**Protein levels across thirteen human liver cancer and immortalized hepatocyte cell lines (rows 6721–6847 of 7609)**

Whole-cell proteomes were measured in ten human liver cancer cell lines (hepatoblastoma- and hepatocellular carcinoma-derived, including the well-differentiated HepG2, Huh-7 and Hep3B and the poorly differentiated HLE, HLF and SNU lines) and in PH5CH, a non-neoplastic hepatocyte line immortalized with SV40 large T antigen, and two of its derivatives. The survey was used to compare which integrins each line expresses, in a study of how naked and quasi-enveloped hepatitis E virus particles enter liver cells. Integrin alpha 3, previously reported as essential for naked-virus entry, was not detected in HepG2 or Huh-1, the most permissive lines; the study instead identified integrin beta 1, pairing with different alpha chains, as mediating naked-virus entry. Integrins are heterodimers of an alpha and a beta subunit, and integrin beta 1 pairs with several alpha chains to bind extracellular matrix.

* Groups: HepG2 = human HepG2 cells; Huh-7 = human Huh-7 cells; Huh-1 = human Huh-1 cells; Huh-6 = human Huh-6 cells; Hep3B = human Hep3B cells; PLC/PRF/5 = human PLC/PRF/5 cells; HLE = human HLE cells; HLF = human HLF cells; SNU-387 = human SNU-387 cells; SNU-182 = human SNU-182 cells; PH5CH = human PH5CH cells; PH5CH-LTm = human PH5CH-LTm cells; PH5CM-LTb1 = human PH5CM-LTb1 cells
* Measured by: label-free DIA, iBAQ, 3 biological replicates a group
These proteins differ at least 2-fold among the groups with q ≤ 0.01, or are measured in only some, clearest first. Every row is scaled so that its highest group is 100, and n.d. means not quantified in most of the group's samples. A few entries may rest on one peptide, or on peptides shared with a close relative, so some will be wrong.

gene,HepG2,Huh-7,Huh-1,Huh-6,Hep3B,PLC/PRF/5,HLE,HLF,SNU-387,SNU-182,PH5CH,PH5CH-LTm,PH5CM-LTb1
CCDC43,100,56,49,81,81,99,76,88,39,60,54,64,69
MRPS26,100,49,70,88,48,57,83,55,52,58,99,94,98
GATD1,69,46,86,70,73,53,97,96,100,71,65,99,87
TBC1D10A,20,37,22,32,33,29,28,100,95,68,64,54,47
PGM2,66,58,55,46,83,78,59,78,50,100,61,74,68
CRNKL1,100,71,74,97,64,40,52,78,52,53,63,67,75
TSPAN7,13,78,68,n.d.,n.d.,100,n.d.,n.d.,n.d.,n.d.,n.d.,n.d.,n.d.
SENP2,33,47,40,32,100,42,31,38,87,46,45,n.d.,35
OCIAD1,52,31,41,44,100,71,67,48,58,67,87,53,52
CEP43,37,100,38,44,76,36,72,78,75,81,54,69,45
CHD9,30,18,47,n.d.,n.d.,17,100,60,32,n.d.,23,26,23
SPATA18,15,n.d.,n.d.,100,n.d.,n.d.,n.d.,n.d.,n.d.,n.d.,n.d.,n.d.,n.d.
IPP,n.d.,n.d.,n.d.,31,27,n.d.,95,100,72,n.d.,n.d.,n.d.,n.d.
EYA3,72,95,45,100,49,45,34,67,47,31,36,44,31
MYH10,38,53,31,54,38,33,26,67,80,100,52,44,44
RELA,61,49,62,35,88,79,87,91,76,55,93,97,100
RBM5,100,48,51,69,75,65,74,68,42,71,64,61,72
C1orf52,39,56,57,56,56,32,69,27,50,87,100,84,69
MPV17,54,27,37,46,n.d.,100,57,50,50,n.d.,n.d.,n.d.,n.d.
DPY30,n.d.,n.d.,15,n.d.,n.d.,n.d.,35,53,50,n.d.,28,100,76
CMSS1,59,50,100,59,37,46,67,47,29,71,45,46,53
RAE1,78,54,77,76,64,59,58,50,45,100,72,79,97
VANGL1,21,33,28,31,29,20,100,100,80,81,53,48,62
BNC1,n.d.,n.d.,n.d.,n.d.,n.d.,n.d.,n.d.,n.d.,n.d.,n.d.,100,10,n.d.
PMS2,42,22,58,45,86,59,100,86,17,67,79,100,96
RNASEL,n.d.,n.d.,n.d.,23,n.d.,n.d.,24,38,n.d.,100,32,31,68
MOCS2,26,77,52,49,54,68,100,89,71,76,60,63,47
RNF5,36,55,52,21,100,45,50,42,14,56,45,57,68
EIF2D,72,67,90,46,61,100,78,77,86,87,68,59,62
PLCH1,90,57,19,n.d.,47,59,47,47,100,47,48,52,44
ORC3,77,86,79,65,65,100,90,92,53,55,58,38,56
TPD52,39,93,57,45,69,100,94,30,25,60,71,21,33
MUC19,54,63,64,68,41,100,37,44,79,28,26,28,39
SLC47A1,100,n.d.,40,n.d.,79,n.d.,n.d.,n.d.,n.d.,26,n.d.,n.d.,n.d.
PPP1R35,22,64,n.d.,46,47,24,100,63,n.d.,16,12,n.d.,n.d.
ZMAT2,68,56,60,26,44,33,64,59,46,69,61,100,90
MRPL49,100,37,81,64,44,55,58,50,45,47,55,55,59
DNAJC30,54,36,100,45,65,37,52,45,31,18,52,62,68
NLRX1,90,45,52,79,100,19,60,23,81,n.d.,58,35,63
BRD1,75,75,70,77,100,17,35,38,38,18,74,52,46
OSGEPL1,62,48,75,47,50,96,53,57,54,100,54,56,63
ZMYM1,14,74,88,85,38,21,99,85,89,45,83,n.d.,100
GLYCTK,100,42,81,64,52,48,27,19,n.d.,n.d.,n.d.,n.d.,27
CPLANE2,n.d.,n.d.,n.d.,38,n.d.,n.d.,99,100,29,n.d.,40,n.d.,n.d.
GORASP1,56,59,74,84,62,78,100,68,43,70,24,n.d.,n.d.
NAT14,56,60,43,57,79,95,52,88,22,100,23,26,21
TIMM29,68,56,73,55,84,54,50,39,46,59,69,84,100
PANK2,68,73,50,97,64,42,100,81,83,46,53,69,70
MED8,88,96,73,100,71,70,79,84,26,96,92,63,16
HERPUD1,100,48,15,17,34,81,64,21,42,33,17,23,36
ZNF239,n.d.,n.d.,75,44,35,n.d.,100,77,n.d.,n.d.,29,48,61
COL10A1,n.d.,n.d.,n.d.,n.d.,29,n.d.,n.d.,n.d.,100,n.d.,33,55,91
UBIAD1,66,49,86,54,51,76,45,42,79,50,52,100,95
SMAD4,64,100,55,71,56,66,46,53,52,36,63,51,65
GEN1,30,35,38,25,39,58,51,51,33,50,67,90,100
CISD3,38,n.d.,100,23,n.d.,62,32,31,27,n.d.,15,72,44
EXTL3,23,49,n.d.,100,46,72,52,27,n.d.,18,38,n.d.,n.d.
FAU,100,92,61,87,93,68,42,47,56,69,75,41,39
POC1A,n.d.,n.d.,n.d.,17,n.d.,n.d.,100,91,n.d.,n.d.,53,18,32
WWP2,75,81,100,48,37,28,49,47,61,47,60,78,75
RAP1GAP,45,60,62,37,100,n.d.,n.d.,n.d.,n.d.,20,n.d.,n.d.,n.d.
SRA1,55,59,73,75,38,53,100,82,58,60,83,59,59
SMN1,87,100,98,75,50,34,82,46,57,54,49,49,50
TUSC2,35,66,71,77,61,44,100,46,22,83,50,95,86
HECTD3,40,63,74,52,60,48,70,84,100,25,74,84,67
DGKE,21,n.d.,n.d.,n.d.,n.d.,52,n.d.,n.d.,100,47,61,n.d.,32
MED26,43,71,45,66,59,37,26,21,39,33,100,73,79
ABCC10,100,n.d.,n.d.,n.d.,49,15,n.d.,n.d.,n.d.,31,n.d.,n.d.,n.d.
SELP,87,69,100,66,70,60,46,55,37,86,65,n.d.,14
CHD4,73,87,66,70,93,43,53,68,48,76,100,82,77
TFIP11,80,61,96,72,96,100,64,89,44,62,63,50,55
TIMM23,72,66,81,73,70,84,82,80,49,74,65,88,100
FANCG,31,60,74,100,13,42,42,66,17,14,50,88,76
OAF,100,26,82,29,14,73,n.d.,n.d.,n.d.,n.d.,n.d.,n.d.,n.d.
ZSCAN26,n.d.,n.d.,40,n.d.,17,29,73,54,17,60,26,100,77
BRIX1,67,56,59,63,35,47,64,58,35,100,50,54,67
ELOVL5,37,33,50,44,43,70,100,63,57,40,60,30,27
MMP24OS,n.d.,38,75,n.d.,n.d.,67,98,74,67,15,100,83,31
BTBD10,n.d.,n.d.,14,45,17,16,100,62,36,48,29,52,n.d.
TCF12,43,62,64,60,74,48,72,49,28,34,100,92,89
LRIG1,n.d.,n.d.,n.d.,n.d.,n.d.,n.d.,n.d.,n.d.,100,n.d.,33,41,19
BAK1,23,20,32,39,40,30,40,13,82,70,100,42,n.d.
MAP3K7,50,100,39,53,93,58,91,91,94,97,61,46,35
EIF4ENIF1,80,100,59,41,99,57,85,92,79,63,87,94,81
PHF1,27,81,41,26,54,38,89,100,80,34,74,45,82
PSMB6,68,81,77,79,83,55,61,68,48,67,75,100,99
RPS19BP1,100,65,75,67,69,89,96,89,34,65,78,71,72
AAR2,82,68,100,97,70,50,98,99,74,57,82,81,79
CLNS1A,30,41,40,27,41,34,100,71,55,37,31,44,96
MAPK12,34,84,n.d.,84,50,69,35,17,41,100,34,n.d.,n.d.
NVL,38,66,56,61,65,38,27,46,31,40,65,100,79
NDUFB10,100,71,76,47,68,57,50,44,60,72,44,45,47
ELMO2,97,78,36,44,44,76,100,72,82,62,75,83,79
MPLKIP,14,100,83,38,90,58,55,53,68,62,64,47,14
FAM20B,100,57,33,58,67,59,39,41,84,86,55,63,63
SESN1,20,20,22,100,n.d.,35,n.d.,n.d.,n.d.,n.d.,n.d.,n.d.,n.d.
MGA,88,95,82,56,74,53,100,92,34,54,44,53,69
CEBPG,43,76,56,43,54,82,42,37,100,52,43,n.d.,n.d.
HECTD1,78,86,100,45,67,60,62,49,54,65,75,67,62
PNPLA2,100,71,89,66,67,85,41,62,18,51,44,68,71
SENP6,52,100,71,26,62,31,80,74,44,58,44,47,21
PCGF5,73,n.d.,n.d.,n.d.,22,n.d.,33,63,65,80,89,59,100
TMEM167A,64,30,51,42,27,87,35,43,100,62,23,35,32
AP1M1,85,100,67,49,86,66,68,87,75,66,82,81,79
ZNF687,70,49,65,64,100,45,59,47,41,55,60,79,88
EIF5,59,82,62,85,72,100,56,45,66,78,63,77,74
RBX1,44,58,51,47,55,57,72,64,74,76,70,100,87
MPZL1,55,52,64,46,72,96,42,44,100,42,44,49,64
XPA,46,31,61,30,16,35,59,36,100,21,19,28,42
ATL1,84,44,58,60,70,98,53,56,100,86,61,68,56
MRPL38,100,45,73,62,44,65,73,59,48,55,46,55,57
LEG1,n.d.,26,79,n.d.,78,61,44,n.d.,63,n.d.,100,n.d.,n.d.
RBM4,49,58,55,51,100,40,66,50,41,65,55,63,64
CLINT1,48,71,52,49,50,81,63,60,100,74,52,60,59
WDR6,88,57,51,45,61,87,74,72,29,100,73,72,73
KCTD3,49,56,100,19,65,75,50,74,67,33,59,56,66
WDR33,69,100,59,66,69,57,42,50,73,47,50,63,55
ESYT1,56,94,84,40,56,84,100,56,87,40,56,62,74
TRPT1,33,37,36,41,100,77,71,76,46,66,63,33,59
PXK,31,32,69,65,14,64,32,33,100,73,38,83,18
MICU1,57,60,100,35,76,51,62,36,41,43,95,77,75
TNPO3,43,61,77,57,53,76,44,36,46,47,51,100,47
WASHC4,51,63,100,58,43,97,80,73,76,89,59,59,66
CCNY,77,30,40,33,40,41,48,69,100,71,43,28,36
RAN,56,40,100,65,63,70,49,82,47,67,44,57,54
TBPL1,70,32,50,61,53,65,98,100,43,55,75,60,75
HDGFL2,61,100,70,55,93,61,43,55,52,50,51,40,43